== Uterine fluid metabolites of Holstein dairy cows with and without metritis, at calving and at diagnosis ==

Metritis is a common bacterial infection of the uterus in dairy cows in the first days after calving. It coincides with a shift of the uterine microbiota toward anaerobic opportunists such as Fusobacterium, Porphyromonas and Bacteroides. Uterine contents were recovered by saline flush within 24 hours of calving and again on the day of metritis diagnosis (3, 7 or 10 days after calving), with healthy cows matched by days after calving. Primary metabolites were then profiled by gas chromatography time-of-flight mass spectrometry.

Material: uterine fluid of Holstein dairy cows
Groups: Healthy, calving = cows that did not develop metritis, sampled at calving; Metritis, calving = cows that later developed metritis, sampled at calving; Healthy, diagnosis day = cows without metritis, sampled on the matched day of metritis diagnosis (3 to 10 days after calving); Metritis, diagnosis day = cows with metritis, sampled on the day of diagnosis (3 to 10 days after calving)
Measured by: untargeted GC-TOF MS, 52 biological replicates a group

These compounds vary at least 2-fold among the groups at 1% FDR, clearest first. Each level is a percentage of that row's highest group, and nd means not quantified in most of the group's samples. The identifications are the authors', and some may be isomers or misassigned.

3-(4-Hydroxyphenyl)propionic acid: Healthy, calving = <1, Metritis, calving = <1, Healthy, diagnosis day = <1, Metritis, diagnosis day = 100; Hydrocinnamic acid: Healthy, calving = <1, Metritis, calving = <1, Healthy, diagnosis day = <1, Metritis, diagnosis day = 100; 5-Aminovaleric acid: Healthy, calving = <1, Metritis, calving = <1, Healthy, diagnosis day = <1, Metritis, diagnosis day = 100; 4-Hydroxyphenylacetic acid: Healthy, calving = <1, Metritis, calving = <1, Healthy, diagnosis day = <1, Metritis, diagnosis day = 100; 2-Deoxytetronic acid: Healthy, calving = <1, Metritis, calving = <1, Healthy, diagnosis day = <1, Metritis, diagnosis day = 100; Phenylacetic acid: Healthy, calving = 1, Metritis, calving = 1, Healthy, diagnosis day = 2, Metritis, diagnosis day = 100; Succinic acid: Healthy, calving = 2, Metritis, calving = 2, Healthy, diagnosis day = 6, Metritis, diagnosis day = 100; Erythritol: Healthy, calving = 23, Metritis, calving = 100, Healthy, diagnosis day = 14, Metritis, diagnosis day = 2; Sorbitol: Healthy, calving = 38, Metritis, calving = 100, Healthy, diagnosis day = 7, Metritis, diagnosis day = 3; Urocanic acid: Healthy, calving = 4, Metritis, calving = 6, Healthy, diagnosis day = 26, Metritis, diagnosis day = 100; Lactose: Healthy, calving = 68, Metritis, calving = 100, Healthy, diagnosis day = 12, Metritis, diagnosis day = 3; Nicotinic acid: Healthy, calving = 4, Metritis, calving = 5, Healthy, diagnosis day = 49, Metritis, diagnosis day = 100; Indole-3-acetic acid: Healthy, calving = 5, Metritis, calving = 5, Healthy, diagnosis day = 7, Metritis, diagnosis day = 100; Citric acid: Healthy, calving = 100, Metritis, calving = 79, Healthy, diagnosis day = 24, Metritis, diagnosis day = 4; Pipecolic acid: Healthy, calving = 6, Metritis, calving = 5, Healthy, diagnosis day = 10, Metritis, diagnosis day = 100; Putrescine: Healthy, calving = 5, Metritis, calving = 5, Healthy, diagnosis day = 38, Metritis, diagnosis day = 100; Piperidone: Healthy, calving = 6, Metritis, calving = 3, Healthy, diagnosis day = 9, Metritis, diagnosis day = 100; Cellobiose: Healthy, calving = 79, Metritis, calving = 100, Healthy, diagnosis day = 17, Metritis, diagnosis day = 4; O-Acetylserine: Healthy, calving = 5, Metritis, calving = 6, Healthy, diagnosis day = 8, Metritis, diagnosis day = 100.
Lactic acid: Healthy, calving = 78, Metritis, calving = 100, Healthy, diagnosis day = 48, Metritis, diagnosis day = 6; Indole-3-lactic acid: Healthy, calving = 8, Metritis, calving = 11, Healthy, diagnosis day = 34, Metritis, diagnosis day = 100; Spermidine: Healthy, calving = 10, Metritis, calving = 12, Healthy, diagnosis day = 21, Metritis, diagnosis day = 100; Isoleucyl-isoleucine: Healthy, calving = 10, Metritis, calving = 15, Healthy, diagnosis day = 16, Metritis, diagnosis day = 100; 3-Aminoisobutyric acid: Healthy, calving = 10, Metritis, calving = 13, Healthy, diagnosis day = 92, Metritis, diagnosis day = 100; Glycolic acid: Healthy, calving = 12, Metritis, calving = 14, Healthy, diagnosis day = 33, Metritis, diagnosis day = 100; Creatinine: Healthy, calving = 52, Metritis, calving = 100, Healthy, diagnosis day = 49, Metritis, diagnosis day = 12; Lactamide: Healthy, calving = 56, Metritis, calving = 100, Healthy, diagnosis day = 57, Metritis, diagnosis day = 13; Uric acid: Healthy, calving = 21, Metritis, calving = 16, Healthy, diagnosis day = 100, Metritis, diagnosis day = 8; Nicotinamide: Healthy, calving = 37, Metritis, calving = 34, Healthy, diagnosis day = 100, Metritis, diagnosis day = 8; Tyrosol: Healthy, calving = 15, Metritis, calving = 14, Healthy, diagnosis day = 17, Metritis, diagnosis day = 100; 5-Methoxytryptamine: Healthy, calving = 15, Metritis, calving = 18, Healthy, diagnosis day = 54, Metritis, diagnosis day = 100; beta-Alanine: Healthy, calving = 16, Metritis, calving = 17, Healthy, diagnosis day = 42, Metritis, diagnosis day = 100; Serotonin: Healthy, calving = 11, Metritis, calving = 15, Healthy, diagnosis day = 31, Metritis, diagnosis day = 100; Cholestenone: Healthy, calving = 14, Metritis, calving = 16, Healthy, diagnosis day = 90, Metritis, diagnosis day = 100; Guanine: Healthy, calving = 15, Metritis, calving = 16, Healthy, diagnosis day = 20, Metritis, diagnosis day = 100; Xanthosine: Healthy, calving = 16, Metritis, calving = 22, Healthy, diagnosis day = 43, Metritis, diagnosis day = 100; Xylitol: Healthy, calving = 57, Metritis, calving = 98, Healthy, diagnosis day = 100, Metritis, diagnosis day = 11; Pantothenic acid: Healthy, calving = 10, Metritis, calving = 20, Healthy, diagnosis day = 38, Metritis, diagnosis day = 100.
Ribitol: Healthy, calving = 15, Metritis, calving = 100, Healthy, diagnosis day = 9, Metritis, diagnosis day = 7; Indole-3-propionic acid: Healthy, calving = 11, Metritis, calving = 14, Healthy, diagnosis day = 22, Metritis, diagnosis day = 100; Ala-Ala: Healthy, calving = 18, Metritis, calving = 18, Healthy, diagnosis day = 62, Metritis, diagnosis day = 100; Glutaric acid: Healthy, calving = 18, Metritis, calving = 23, Healthy, diagnosis day = 40, Metritis, diagnosis day = 100; Thymine: Healthy, calving = 8, Metritis, calving = 13, Healthy, diagnosis day = 100, Metritis, diagnosis day = 82; 2,6-Diaminopimelic acid: Healthy, calving = 19, Metritis, calving = 21, Healthy, diagnosis day = 22, Metritis, diagnosis day = 100; myo-Inositol: Healthy, calving = 19, Metritis, calving = 37, Healthy, diagnosis day = 100, Metritis, diagnosis day = 12; Fructose: Healthy, calving = 49, Metritis, calving = 100, Healthy, diagnosis day = 43, Metritis, diagnosis day = 11; Phytanic acid: Healthy, calving = 25, Metritis, calving = 22, Healthy, diagnosis day = 44, Metritis, diagnosis day = 100; Isothreonic acid: Healthy, calving = 33, Metritis, calving = 100, Healthy, diagnosis day = 44, Metritis, diagnosis day = 10; Batyl alcohol: Healthy, calving = 10, Metritis, calving = 16, Healthy, diagnosis day = 60, Metritis, diagnosis day = 100; Arachidonic acid: Healthy, calving = 47, Metritis, calving = 45, Healthy, diagnosis day = 100, Metritis, diagnosis day = 10; Shikimic acid: Healthy, calving = 18, Metritis, calving = 21, Healthy, diagnosis day = 31, Metritis, diagnosis day = 100; Itaconic acid: Healthy, calving = 6, Metritis, calving = 8, Healthy, diagnosis day = 20, Metritis, diagnosis day = 100; Glucose: Healthy, calving = 100, Metritis, calving = 80, Healthy, diagnosis day = 73, Metritis, diagnosis day = 11; Oleic acid: Healthy, calving = 13, Metritis, calving = 21, Healthy, diagnosis day = 48, Metritis, diagnosis day = 100; Aspartic acid: Healthy, calving = 19, Metritis, calving = 26, Healthy, diagnosis day = 100, Metritis, diagnosis day = 74; Deoxyguanosine: Healthy, calving = 12, Metritis, calving = 14, Healthy, diagnosis day = 23, Metritis, diagnosis day = 100; Xylose: Healthy, calving = 21, Metritis, calving = 26, Healthy, diagnosis day = 27, Metritis, diagnosis day = 100.
N-Acetylaspartic acid: Healthy, calving = 17, Metritis, calving = 25, Healthy, diagnosis day = 37, Metritis, diagnosis day = 100; 2-Hydroxyglutaric acid: Healthy, calving = 19, Metritis, calving = 27, Healthy, diagnosis day = 73, Metritis, diagnosis day = 100; 1-Hexadecanol: Healthy, calving = 15, Metritis, calving = 21, Healthy, diagnosis day = 36, Metritis, diagnosis day = 100; Guanosine: Healthy, calving = 20, Metritis, calving = 23, Healthy, diagnosis day = 37, Metritis, diagnosis day = 100; Hypoxanthine: Healthy, calving = 3, Metritis, calving = 8, Healthy, diagnosis day = 32, Metritis, diagnosis day = 100; Methylmaleic acid: Healthy, calving = 28, Metritis, calving = 28, Healthy, diagnosis day = 100, Metritis, diagnosis day = 62; Lyxose: Healthy, calving = 24, Metritis, calving = 27, Healthy, diagnosis day = 33, Metritis, diagnosis day = 100; Aminomalonic acid: Healthy, calving = 22, Metritis, calving = 36, Healthy, diagnosis day = 100, Metritis, diagnosis day = 30; Lysine: Healthy, calving = 21, Metritis, calving = 24, Healthy, diagnosis day = 43, Metritis, diagnosis day = 100; Undecanoic acid: Healthy, calving = 50, Metritis, calving = 100, Healthy, diagnosis day = 54, Metritis, diagnosis day = 16; Cholic acid: Healthy, calving = 34, Metritis, calving = 18, Healthy, diagnosis day = 100, Metritis, diagnosis day = 87; Xanthine: Healthy, calving = 3, Metritis, calving = 18, Healthy, diagnosis day = 40, Metritis, diagnosis day = 100; Tryptophan: Healthy, calving = 25, Metritis, calving = 35, Healthy, diagnosis day = 56, Metritis, diagnosis day = 100; Inosine: Healthy, calving = 16, Metritis, calving = 18, Healthy, diagnosis day = 20, Metritis, diagnosis day = 100; 2-Hydroxyhexanoic acid: Healthy, calving = 13, Metritis, calving = 14, Healthy, diagnosis day = 100, Metritis, diagnosis day = 18; Isocitric acid: Healthy, calving = 100, Metritis, calving = 58, Healthy, diagnosis day = 49, Metritis, diagnosis day = 15; Ethanol phosphate: Healthy, calving = 24, Metritis, calving = 28, Healthy, diagnosis day = 44, Metritis, diagnosis day = 100; Cytosine: Healthy, calving = 30, Metritis, calving = 37, Healthy, diagnosis day = 87, Metritis, diagnosis day = 100; trans-4-Hydroxyproline: Healthy, calving = 43, Metritis, calving = 47, Healthy, diagnosis day = 100, Metritis, diagnosis day = 26.
Phosphoserine: Healthy, calving = 32, Metritis, calving = 35, Healthy, diagnosis day = 45, Metritis, diagnosis day = 100; N6,N6,N6-Trimethyllysine: Healthy, calving = 28, Metritis, calving = 37, Healthy, diagnosis day = 97, Metritis, diagnosis day = 100; Cysteine: Healthy, calving = 53, Metritis, calving = 79, Healthy, diagnosis day = 100, Metritis, diagnosis day = 19; Phosphoethanolamine: Healthy, calving = 30, Metritis, calving = 29, Healthy, diagnosis day = 100, Metritis, diagnosis day = 83; Taurine: Healthy, calving = 11, Metritis, calving = 23, Healthy, diagnosis day = 100, Metritis, diagnosis day = 2; Ciliatine: Healthy, calving = 33, Metritis, calving = 32, Healthy, diagnosis day = 100, Metritis, diagnosis day = 37; Gluconic acid: Healthy, calving = 74, Metritis, calving = 100, Healthy, diagnosis day = 72, Metritis, diagnosis day = 25; Uracil: Healthy, calving = 33, Metritis, calving = 36, Healthy, diagnosis day = 100, Metritis, diagnosis day = 84; Melibiose: Healthy, calving = 100, Metritis, calving = 89, Healthy, diagnosis day = 31, Metritis, diagnosis day = 33; Ethanolamine: Healthy, calving = 25, Metritis, calving = 33, Healthy, diagnosis day = 100, Metritis, diagnosis day = 44; 2,8-Dihydroxyquinoline: Healthy, calving = 27, Metritis, calving = 40, Healthy, diagnosis day = 100, Metritis, diagnosis day = 92; Aconitic acid: Healthy, calving = 27, Metritis, calving = 35, Healthy, diagnosis day = 35, Metritis, diagnosis day = 100; Ribose 5-phosphate: Healthy, calving = 35, Metritis, calving = 30, Healthy, diagnosis day = 100, Metritis, diagnosis day = 29; Glycine: Healthy, calving = 38, Metritis, calving = 42, Healthy, diagnosis day = 100, Metritis, diagnosis day = 44; Mannose 6-phosphate: Healthy, calving = 33, Metritis, calving = 41, Healthy, diagnosis day = 48, Metritis, diagnosis day = 100; Xylulose: Healthy, calving = 52, Metritis, calving = 53, Healthy, diagnosis day = 100, Metritis, diagnosis day = 29; Docosahexaenoic acid: Healthy, calving = 35, Metritis, calving = 42, Healthy, diagnosis day = 100, Metritis, diagnosis day = 42; N-Acetylgalactosamine: Healthy, calving = 24, Metritis, calving = 44, Healthy, diagnosis day = 49, Metritis, diagnosis day = 100; Lactobionic acid: Healthy, calving = 28, Metritis, calving = 40, Healthy, diagnosis day = 63, Metritis, diagnosis day = 100.
3-Hydroxypalmitic acid: Healthy, calving = 36, Metritis, calving = 35, Healthy, diagnosis day = 100, Metritis, diagnosis day = 61; Thymidine: Healthy, calving = 26, Metritis, calving = 31, Healthy, diagnosis day = 52, Metritis, diagnosis day = 100; Isopentadecanoic acid: Healthy, calving = 25, Metritis, calving = 35, Healthy, diagnosis day = 50, Metritis, diagnosis day = 100; 3-Hydroxybutyric acid: Healthy, calving = 84, Metritis, calving = 100, Healthy, diagnosis day = 55, Metritis, diagnosis day = 24; Linoleic acid: Healthy, calving = 50, Metritis, calving = 44, Healthy, diagnosis day = 100, Metritis, diagnosis day = 35; Norvaline: Healthy, calving = 44, Metritis, calving = 21, Healthy, diagnosis day = 37, Metritis, diagnosis day = 100; Serine: Healthy, calving = 22, Metritis, calving = 31, Healthy, diagnosis day = 86, Metritis, diagnosis day = 100; 3-Phenyllactic acid: Healthy, calving = 28, Metritis, calving = 46, Healthy, diagnosis day = 78, Metritis, diagnosis day = 100; alpha-Tocopherol: Healthy, calving = 100, Metritis, calving = 71, Healthy, diagnosis day = 78, Metritis, diagnosis day = 30; Gly-Pro: Healthy, calving = 35, Metritis, calving = 31, Healthy, diagnosis day = 56, Metritis, diagnosis day = 100; Citramalic acid: Healthy, calving = 27, Metritis, calving = 86, Healthy, diagnosis day = 72, Metritis, diagnosis day = 100; Glycerol 3-phosphate: Healthy, calving = 94, Metritis, calving = 100, Healthy, diagnosis day = 27, Metritis, diagnosis day = 67; 2-Aminobutyric acid: Healthy, calving = 39, Metritis, calving = 54, Healthy, diagnosis day = 40, Metritis, diagnosis day = 100; Hippuric acid: Healthy, calving = 94, Metritis, calving = 100, Healthy, diagnosis day = 54, Metritis, diagnosis day = 23; Adenosine: Healthy, calving = 36, Metritis, calving = 45, Healthy, diagnosis day = 37, Metritis, diagnosis day = 100; UDP-N-acetylglucosamine: Healthy, calving = 51, Metritis, calving = 64, Healthy, diagnosis day = 100, Metritis, diagnosis day = 37; Maltotriose: Healthy, calving = 88, Metritis, calving = 100, Healthy, diagnosis day = 73, Metritis, diagnosis day = 37; Glycerol 2-phosphate: Healthy, calving = 61, Metritis, calving = 100, Healthy, diagnosis day = 40, Metritis, diagnosis day = 42; 2-Hydroxybutyric acid: Healthy, calving = 36, Metritis, calving = 52, Healthy, diagnosis day = 100, Metritis, diagnosis day = 34.
Glycerol: Healthy, calving = 70, Metritis, calving = 100, Healthy, diagnosis day = 78, Metritis, diagnosis day = 41; 3-Phosphoglyceric acid: Healthy, calving = 29, Metritis, calving = 26, Healthy, diagnosis day = 100, Metritis, diagnosis day = 91; Proline: Healthy, calving = 100, Metritis, calving = 78, Healthy, diagnosis day = 94, Metritis, diagnosis day = 29; 2-Ketoisocaproic acid: Healthy, calving = 100, Metritis, calving = 80, Healthy, diagnosis day = 35, Metritis, diagnosis day = 44; Lyxitol: Healthy, calving = 44, Metritis, calving = 100, Healthy, diagnosis day = 65, Metritis, diagnosis day = 42; Guanidoacetic acid: Healthy, calving = 100, Metritis, calving = 81, Healthy, diagnosis day = 70, Metritis, diagnosis day = 31; Cystine: Healthy, calving = 47, Metritis, calving = 64, Healthy, diagnosis day = 100, Metritis, diagnosis day = 45; Phosphoenolpyruvic acid: Healthy, calving = 28, Metritis, calving = 39, Healthy, diagnosis day = 100, Metritis, diagnosis day = 60; Indoxyl sulfate: Healthy, calving = 29, Metritis, calving = 100, Healthy, diagnosis day = 43, Metritis, diagnosis day = 46; Trehalose: Healthy, calving = 59, Metritis, calving = 100, Healthy, diagnosis day = 64, Metritis, diagnosis day = 34; Fructose 6-phosphate: Healthy, calving = 38, Metritis, calving = 32, Healthy, diagnosis day = 100, Metritis, diagnosis day = 30; Pyroglutamic acid: Healthy, calving = 41, Metritis, calving = 45, Healthy, diagnosis day = 100, Metritis, diagnosis day = 44; Sarcosine: Healthy, calving = 25, Metritis, calving = 80, Healthy, diagnosis day = 100, Metritis, diagnosis day = 59; Phenaceturic acid: Healthy, calving = 40, Metritis, calving = 100, Healthy, diagnosis day = 90, Metritis, diagnosis day = 33; Quinolinic acid: Healthy, calving = 61, Metritis, calving = 100, Healthy, diagnosis day = 80, Metritis, diagnosis day = 46; Glucose 6-phosphate: Healthy, calving = 38, Metritis, calving = 29, Healthy, diagnosis day = 100, Metritis, diagnosis day = 40; Elaidic acid: Healthy, calving = 25, Metritis, calving = 39, Healthy, diagnosis day = 68, Metritis, diagnosis day = 100; 1,5-Anhydroglucitol: Healthy, calving = 100, Metritis, calving = 94, Healthy, diagnosis day = 71, Metritis, diagnosis day = 49; Maltose: Healthy, calving = 64, Metritis, calving = 100, Healthy, diagnosis day = 45, Metritis, diagnosis day = 44.
Tryptophol: Healthy, calving = 100, Metritis, calving = 71, Healthy, diagnosis day = 64, Metritis, diagnosis day = 38; 4-Hydroxybutyric acid: Healthy, calving = 59, Metritis, calving = 100, Healthy, diagnosis day = 96, Metritis, diagnosis day = 40; 2-Oxoglutaric acid: Healthy, calving = 100, Metritis, calving = 96, Healthy, diagnosis day = 47, Metritis, diagnosis day = 75; p-Tolyl glucuronide: Healthy, calving = 54, Metritis, calving = 100, Healthy, diagnosis day = 44, Metritis, diagnosis day = 59; Catechol: Healthy, calving = 84, Metritis, calving = 87, Healthy, diagnosis day = 100, Metritis, diagnosis day = 47.

Products typical of anaerobic amino acid fermentation and putrefaction peak in metritic cows on the day of diagnosis. These include 3-(4-hydroxyphenyl)propionic, hydrocinnamic, phenylacetic and 4-hydroxyphenylacetic acids, 5-aminovaleric acid, pipecolic acid and putrescine, while citric acid and nicotinamide are lowest in that group. Because the samples are saline flushes, how much uterine content each one recovered varies, and each group pools first-calving and older cows.